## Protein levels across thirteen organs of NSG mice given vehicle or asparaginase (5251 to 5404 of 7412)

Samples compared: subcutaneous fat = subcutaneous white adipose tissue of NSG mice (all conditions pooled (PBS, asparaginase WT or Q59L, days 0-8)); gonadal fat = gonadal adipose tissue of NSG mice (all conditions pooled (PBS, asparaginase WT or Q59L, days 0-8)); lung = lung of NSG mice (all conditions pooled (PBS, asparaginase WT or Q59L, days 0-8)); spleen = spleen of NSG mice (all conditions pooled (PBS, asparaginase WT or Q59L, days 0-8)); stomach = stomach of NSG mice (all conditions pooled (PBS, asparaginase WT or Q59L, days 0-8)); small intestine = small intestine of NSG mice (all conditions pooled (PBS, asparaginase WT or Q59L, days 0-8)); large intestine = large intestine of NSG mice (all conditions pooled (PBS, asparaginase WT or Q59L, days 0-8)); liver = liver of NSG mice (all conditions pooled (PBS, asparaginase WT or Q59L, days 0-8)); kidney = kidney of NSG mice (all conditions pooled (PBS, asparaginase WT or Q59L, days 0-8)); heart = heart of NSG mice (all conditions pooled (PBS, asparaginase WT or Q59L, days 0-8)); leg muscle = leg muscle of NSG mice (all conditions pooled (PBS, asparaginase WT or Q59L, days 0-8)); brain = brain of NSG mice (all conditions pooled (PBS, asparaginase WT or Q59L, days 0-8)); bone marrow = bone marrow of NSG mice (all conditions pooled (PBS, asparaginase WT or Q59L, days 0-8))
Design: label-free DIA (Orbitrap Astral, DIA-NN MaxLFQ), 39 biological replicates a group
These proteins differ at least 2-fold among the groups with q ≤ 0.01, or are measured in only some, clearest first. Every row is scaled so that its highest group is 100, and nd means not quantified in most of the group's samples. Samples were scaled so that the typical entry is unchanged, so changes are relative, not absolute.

Symbol	Protein name	subcutaneous fat	gonadal fat	lung	spleen	stomach	small intestine	large intestine	liver	kidney	heart	leg muscle	brain	bone marrow
Dennd6a	Protein DENND6A	41	49	83	100	67	nd	68	53	52	nd	nd	35	68
Lsm14b	Protein LSM14 homolog B	nd	nd	35	nd	74	nd	65	98	66	76	nd	100	nd
Tmem126b	Complex I assembly factor TMEM126B, mitochondrial	36	35	nd	41	60	54	40	43	85	100	nd	72	nd
Srsf2	Serine/arginine-rich splicing factor 2	55	50	82	76	80	99	81	35	100	nd	nd	53	89
Dimt1	Dimethyladenosine transferase	39	nd	62	93	56	nd	52	nd	nd	nd	nd	35	100
Trappc4	Trafficking protein particle complex subunit 4	85	100	51	45	43	43	48	36	56	48	51	89	35
Ccdc88a	Girdin	48	46	56	89	41	nd	35	nd	nd	nd	nd	99	100
Mipep	Mitochondrial intermediate peptidase	37	43	nd	35	62	nd	47	40	44	100	76	53	40
Atp6v1c2	V-type proton ATPase subunit C 2	nd	nd	34	nd	nd	nd	nd	nd	100	nd	nd	nd	nd
Mrps25	Small ribosomal subunit protein mS25	39	36	nd	39	43	47	52	48	57	100	51	43	48
Actbl2	Beta-actin-like protein 2	nd	nd	35	42	78	nd	39	nd	nd	nd	nd	31	100
Tdrd7	Tudor domain-containing protein 7	49	55	55	46	48	100	41	42	36	nd	nd	39	43
Ints3	Integrator complex subunit 3	44	37	71	91	57	68	56	42	36	nd	nd	40	100
Vps39	Vam6/Vps39-like protein	71	65	89	89	47	36	40	46	56	nd	nd	100	86
Syncrip	Heterogeneous nuclear ribonucleoprotein Q	64	64	45	60	53	100	69	57	36	53	56	40	76
Cd14	Monocyte differentiation antigen CD14	80	60	79	100	32	48	47	nd	41	nd	nd	nd	86
Nedd4l	E3 ubiquitin-protein ligase NEDD4-like	63	55	78	43	68	73	67	36	63	nd	nd	100	41
Oxsr1	Serine/threonine-protein kinase OSR1	57	65	57	45	49	56	46	48	50	58	100	36	38
Ubtd1	Ubiquitin domain-containing protein 1	64	63	61	36	46	nd	45	nd	nd	nd	60	100	41
Exosc6	Exosome complex component MTR3	58	47	70	87	75	nd	80	53	36	45	nd	46	100
Tpd52l2	Tumor protein D54	91	77	75	51	64	36	72	60	100	77	57	71	41
Unc119b	Protein unc-119 homolog B	63	67	100	55	38	36	56	46	70	58	55	59	52
Haao	3-hydroxyanthranilate 3,4-dioxygenase	nd	nd	nd	nd	nd	nd	nd	100	36	nd	nd	nd	nd
Dhx29	ATP-dependent RNA helicase DHX29	54	58	83	100	80	63	55	54	59	43	36	54	91
Cyp2a5	Cytochrome P450 2A5	nd	nd	21	nd	nd	nd	nd	100	56	nd	nd	nd	nd
Sos1	Son of sevenless homolog 1	42	36	57	49	50	72	43	68	61	nd	nd	100	46
Tbck	TBC domain-containing protein kinase-like protein	49	45	71	98	40	nd	36	nd	77	nd	nd	100	100
Fcsk	L-fucose kinase	53	67	69	51	62	84	100	43	51	36	nd	77	42
Tor1a	Torsin-1A	72	84	43	55	47	58	47	100	55	36	nd	52	70
Ecpas	Proteasome adapter and scaffold protein ECM29	44	48	61	96	68	58	54	48	36	52	56	61	100
Stoml2	Stomatin-like protein 2, mitochondrial	63	59	36	49	60	78	54	91	84	100	63	65	51
Ublcp1	Ubiquitin-like domain-containing CTD phosphatase 1	46	48	45	100	36	75	67	43	48	56	85	79	84
Trip13	Pachytene checkpoint protein 2 homolog	nd	nd	33	77	37	88	48	nd	nd	nd	nd	nd	100
Dtx3	Probable E3 ubiquitin-protein ligase DTX3	nd	nd	22	31	nd	nd	nd	nd	nd	nd	nd	100	nd
Pithd1	PITH domain-containing protein 1	nd	36	nd	37	nd	nd	37	nd	nd	43	nd	100	41
Stam2	Signal transducing adapter molecule 2	78	89	66	45	70	96	74	85	100	45	47	55	36
Xab2	Pre-mRNA-splicing factor SYF1	39	35	55	77	54	87	53	47	45	nd	nd	36	100
Pts	6-pyruvoyl tetrahydrobiopterin synthase	75	97	38	nd	43	56	37	36	63	100	nd	52	nd
Peak1	Inactive tyrosine-protein kinase PEAK1	53	48	100	75	37	47	49	55	43	nd	nd	62	36
Sdc1	Syndecan-1	nd	nd	46	nd	82	36	46	100	nd	nd	nd	nd	nd
Ifit2	Interferon-induced protein with tetratricopeptide repeats 2	29	23	33	27	nd	100	30	nd	22	nd	nd	nd	24
Psma2	Proteasome subunit alpha type-2	79	87	63	69	56	nd	63	77	36	88	100	63	74
Cdc42ep2	Cdc42 effector protein 2	86	77	86	68	48	61	36	89	71	76	nd	100	nd
Gcc2	GRIP and coiled-coil domain-containing protein 2	42	41	37	36	54	70	100	83	81	50	52	47	40
Plxnb2	Plexin-B2	46	36	61	72	69	65	73	72	100	64	37	45	38
Cblb	E3 ubiquitin-protein ligase CBL-B	45	36	62	64	37	nd	38	46	40	nd	nd	42	100
Prkcz	Protein kinase C zeta type	nd	nd	100	nd	36	37	37	nd	69	nd	nd	49	nd
Snu13	NHP2-like protein 1	65	63	69	67	82	nd	100	95	44	36	37	66	74
Gorasp2	Golgi reassembly-stacking protein 2	100	73	36	42	74	45	96	63	68	54	58	46	45
Rer1	Protein RER1	62	54	100	72	94	69	92	55	54	39	36	64	55
Utp14a	U3 small nucleolar RNA-associated protein 14 homolog A	42	36	44	62	56	100	61	94	44	nd	nd	38	55
Tcp1	T-complex protein 1 subunit alpha	57	63	57	85	62	36	55	56	48	46	41	86	100
Snrnp40	U5 small nuclear ribonucleoprotein 40 kDa protein	58	53	57	83	60	91	86	36	63	38	41	52	100
Stab1	Stabilin-1	100	71	58	60	48	nd	46	70	36	46	nd	nd	58
Ppfia1	Ppfia1 protein	49	53	88	72	74	88	60	90	100	36	nd	71	62
Ints10	Integrator complex subunit 10	40	39	58	100	70	59	59	nd	43	nd	nd	36	96
Nhlrc2	NHL repeat-containing protein 2	54	68	100	95	69	38	86	55	55	76	36	47	73
Ube2r2	Ubiquitin-conjugating enzyme E2 R2	72	62	56	52	48	36	58	62	64	89	100	44	58
Sil1	Nucleotide exchange factor SIL1	81	89	49	59	90	nd	76	100	65	57	51	36	64
Mob4	MOB-like protein phocein	44	47	46	43	39	nd	36	nd	nd	nd	nd	100	59
Rabgef1	Rab5 GDP/GTP exchange factor	49	41	60	49	59	66	45	45	56	35	58	100	46
Alox5	Polyunsaturated fatty acid 5-lipoxygenase	50	38	43	36	nd	nd	nd	nd	nd	nd	nd	nd	100
Slc25a40	Mitochondrial glutathione transporter SLC25A40	nd	nd	36	54	70	nd	79	nd	nd	100	nd	91	nd
Cul4b	Cullin-4B	40	37	52	54	51	67	36	48	41	nd	nd	100	53
Selenop	Selenoprotein P	100	61	43	nd	nd	36	nd	54	59	70	nd	nd	nd
Ptpn23	Tyrosine-protein phosphatase non-receptor type 23	46	52	83	60	67	39	48	43	65	36	44	100	41
Cnot3	CCR4-NOT transcription complex subunit 3	59	56	61	72	68	100	79	79	75	50	36	54	84
Mycbp2	E3 ubiquitin-protein ligase MYCBP2	50	51	58	95	66	42	36	nd	39	nd	nd	79	100
Knstrn	Small kinetochore-associated protein	nd	nd	nd	96	nd	38	25	nd	nd	nd	nd	nd	100
She	SH2 domain-containing adapter protein E	48	38	100	nd	nd	nd	nd	nd	nd	35	nd	nd	nd
Letmd1	LETM1 domain-containing protein 1	78	74	45	50	39	nd	45	66	52	nd	nd	100	36
Cggbp1	CGG triplet repeat-binding protein 1	46	47	70	75	36	100	61	86	85	50	43	37	65
Dek	Protein DEK	54	58	100	94	65	52	100	54	73	58	36	53	94
Kiaa2013	Uncharacterized protein KIAA2013	46	47	57	65	56	68	100	nd	36	nd	nd	37	93
Trim28	Transcription intermediary factor 1-beta	54	48	51	83	66	50	100	62	57	36	37	60	79
Dennd4c	DENN domain-containing protein 4C	94	90	95	92	95	74	83	77	57	66	100	36	95
Smarcd1	SWI/SNF-related matrix-associated actin-dependent regulator of chromatin subfamily D member 1	36	42	64	68	48	100	46	nd	52	nd	nd	97	73
Elp2	Elongator complex protein 2	71	86	56	88	60	45	51	62	57	36	nd	100	89
Sart3	Spliceosome associated factor 3, U4/U6 recycling protein	40	39	77	100	59	56	57	38	41	36	nd	66	96
Arid3a	AT-rich interactive domain-containing protein 3A	nd	nd	36	28	nd	nd	nd	nd	nd	nd	nd	nd	100
Ophn1	Oligophrenin-1	48	50	46	38	42	nd	39	nd	nd	nd	nd	100	36
Fcho2	F-BAR domain only protein 2	80	76	100	71	74	61	61	85	89	36	nd	37	71
Plin5	Perilipin-5	nd	28	nd	nd	nd	nd	nd	21	nd	100	nd	nd	nd
Rbm10	RNA-binding protein 10	44	39	41	41	46	99	67	100	75	40	38	44	36
Nfatc1	Nuclear factor of activated T-cells, cytoplasmic 1	50	42	63	41	nd	nd	37	nd	nd	nd	100	nd	46
Dock6	Dedicator of cytokinesis protein 6	46	39	100	51	38	32	37	nd	32	40	nd	26	37
Srsf11	Serine and arginine-rich splicing factor 11	48	51	60	67	48	82	75	100	68	37	nd	57	59
Arih1	E3 ubiquitin-protein ligase ARIH1	47	51	58	58	44	76	37	43	50	50	100	44	48
Taldo1	Transaldolase	86	95	52	97	54	37	78	41	59	37	37	41	100
Nova2	RNA-binding protein Nova-2	nd	nd	37	nd	nd	nd	nd	nd	nd	nd	nd	100	nd
Eml3	Echinoderm microtubule-associated protein-like 3	76	72	58	100	71	37	57	52	50	nd	nd	37	97
Dnajc15	DnaJ homolog subfamily C member 15	100	93	nd	nd	53	55	37	63	41	92	57	80	41
Ranbp2	E3 SUMO-protein ligase RanBP2	49	50	67	100	74	88	66	74	69	37	59	56	99
Ccdc9b	Coiled-coil domain-containing protein 9B	nd	24	39	nd	43	nd	39	nd	nd	74	100	nd	nd
Virma	Protein virilizer homolog	44	37	76	100	62	97	56	44	52	nd	nd	39	94
Trmt6	tRNA (adenine(58)-N(1))-methyltransferase non-catalytic subunit TRM6	43	40	nd	89	55	93	74	67	37	nd	nd	56	100
Myo1a	Unconventional myosin-Ia	nd	nd	nd	nd	37	76	100	nd	nd	nd	nd	nd	nd
Ruvbl2	RuvB-like 2	49	49	48	79	42	54	56	49	40	37	39	54	100
Lhpp	Phospholysine phosphohistidine inorganic pyrophosphate phosphatase	47	39	nd	59	nd	nd	49	100	nd	47	77	37	86
Ptprn2	Receptor-type tyrosine-protein phosphatase N2	nd	nd	nd	nd	37	30	43	nd	nd	nd	nd	100	nd
Tubg1	Tubulin gamma-1 chain	52	64	66	97	45	42	53	65	45	37	52	100	88
Riox2	Ribosomal oxygenase 2	37	38	47	76	67	77	84	55	47	52	nd	nd	100
Tie1	Tyrosine-protein kinase receptor Tie-1	nd	29	100	39	nd	nd	nd	nd	32	nd	nd	nd	nd
Pxdn	Peroxidasin homolog	65	79	96	48	58	42	43	nd	37	100	57	nd	43
Pgm3	Phosphoacetylglucosamine mutase	63	63	56	50	50	94	94	70	100	37	46	67	58
Sf3b2	Splicing factor 3B subunit 2	44	43	39	44	40	100	75	76	79	42	37	49	45
Sp110	Sp110 nuclear body protein	nd	nd	100	70	nd	51	34	nd	nd	nd	nd	nd	89
Ache	Acetylcholinesterase	nd	nd	nd	nd	56	nd	29	nd	nd	nd	28	100	47
Huwe1	E3 ubiquitin-protein ligase HUWE1	50	53	94	91	80	51	60	57	56	37	49	100	79
Ttc33	Tetratricopeptide repeat protein 33	62	66	nd	69	37	nd	43	100	nd	nd	nd	88	68
Clptm1l	Lipid scramblase CLPTM1L	nd	35	nd	76	61	100	69	50	nd	nd	nd	40	72
Zmpste24	CAAX prenyl protease 1 homolog	47	52	81	82	65	62	48	60	67	41	37	48	100
Ddhd1	Phospholipase DDHD1	42	nd	35	46	nd	nd	nd	nd	nd	nd	nd	100	nd
Slc39a10	Zinc transporter ZIP10	nd	nd	29	nd	nd	nd	nd	nd	nd	nd	nd	100	nd
Zc3h4	Zinc finger CCCH domain-containing protein 4	46	48	53	50	34	100	65	60	67	51	46	43	51
Selenos	Selenoprotein S	53	55	99	50	100	53	69	80	44	nd	nd	37	45
Pla2g6	85/88 kDa calcium-independent phospholipase A2	74	88	36	nd	42	nd	nd	100	49	nd	nd	77	nd
Dnaaf5	Dynein axonemal assembly factor 5	59	67	100	81	98	nd	66	67	70	nd	nd	37	73
Luc7l2	Putative RNA-binding protein Luc7-like 2	47	45	37	82	40	46	58	40	39	45	37	53	100
Uprt	Uracil phosphoribosyltransferase homolog	86	100	63	62	69	85	75	37	52	95	nd	85	45
Erlin1	Erlin-1	40	37	47	45	97	100	49	40	38	nd	nd	52	58
Trappc3	Trafficking protein particle complex subunit 3	86	100	67	37	50	57	55	40	63	46	44	76	37
Tor1b	Torsin-1B	81	100	74	86	65	nd	54	70	60	64	nd	30	58
Pitpnb	Phosphatidylinositol transfer protein beta isoform	87	100	80	60	76	64	68	78	77	37	38	53	64
Trim21	E3 ubiquitin-protein ligase TRIM21	69	59	63	100	43	nd	57	70	37	nd	nd	nd	82
Rasgrf2	Ras-specific guanine nucleotide-releasing factor 2	31	29	52	nd	20	nd	nd	nd	nd	nd	nd	100	nd
Ripk1	Receptor-interacting serine/threonine-protein kinase 1	60	58	55	90	60	80	53	59	37	nd	nd	nd	100
Pdcd10	Programmed cell death protein 10	52	51	100	73	82	80	50	37	73	44	44	80	89
Rnf2	E3 ubiquitin-protein ligase RING2	61	49	58	55	57	100	78	83	65	37	37	40	52
Rasa1	Ras GTPase-activating protein 1	57	58	78	89	62	68	56	44	37	nd	nd	100	67
Nat10	RNA cytidine acetyltransferase	45	36	52	85	75	71	65	63	43	nd	nd	43	100
Rars2	Probable arginine--tRNA ligase, mitochondrial	57	48	37	41	67	68	54	49	100	50	nd	61	41
Tbl1xr1	F-box-like/WD repeat-containing protein TBL1XR1	57	50	49	68	55	100	80	45	37	53	nd	48	81
Slc12a9	Solute carrier family 12 member 9	60	55	91	55	57	nd	51	37	45	nd	nd	100	43
Tmem129	E3 ubiquitin-protein ligase TM129	88	100	70	37	60	nd	45	88	61	nd	nd	32	nd
Prkn	E3 ubiquitin-protein ligase parkin	44	37	nd	nd	nd	nd	nd	nd	nd	68	100	nd	nd
Anxa7	Annexin A7	74	80	95	82	89	37	61	70	71	75	100	71	62
Ppil4	Peptidyl-prolyl cis-trans isomerase-like 4	37	37	53	54	60	100	60	54	45	42	nd	38	54
Stab2	Stabilin-2	nd	nd	nd	100	nd	nd	nd	37	nd	nd	nd	nd	43
Cxxc1	CXXC-type zinc finger protein 1	nd	nd	24	30	36	nd	27	nd	nd	nd	nd	100	29
Rprd1b	Regulation of nuclear pre-mRNA domain-containing protein 1B	48	46	71	81	57	60	100	71	69	42	37	45	92
Lrch3	DISP complex protein LRCH3	59	54	100	89	66	54	62	nd	46	nd	nd	37	91
Ubr1	E3 ubiquitin-protein ligase UBR1	56	59	87	98	100	nd	93	nd	34	nd	nd	98	98
Mlxipl	Carbohydrate-responsive element-binding protein	38	33	nd	nd	nd	56	nd	100	54	nd	nd	nd	nd
Ctcf	Transcriptional repressor CTCF	nd	38	38	90	nd	82	33	40	100	37	nd	nd	65
Papola	Poly(A) polymerase alpha	43	46	58	99	63	48	64	59	54	nd	nd	37	100
Rwdd4	RWD domain-containing protein 4	68	81	33	60	65	nd	72	86	85	100	71	87	58
Emc8	ER membrane protein complex subunit 8	78	100	37	39	44	49	43	46	53	38	48	38	41
Ptpn2	Tyrosine-protein phosphatase non-receptor type 2	nd	37	nd	76	40	nd	39	nd	nd	nd	nd	41	100
Exoc7	Exocyst complex component 7	58	57	77	64	58	44	57	39	60	38	37	100	57
Thoc2	THO complex subunit 2	42	37	59	95	63	72	61	52	37	nd	nd	38	100
Nfix	Nuclear factor 1 X-type	96	93	93	52	100	82	74	78	37	56	82	80	nd
Dok1	Docking protein 1	42	35	54	100	nd	nd	32	nd	nd	nd	nd	nd	81
Tbc1d22b	TBC1 domain family, member 22B	nd	nd	33	34	32	nd	52	nd	55	nd	nd	100	32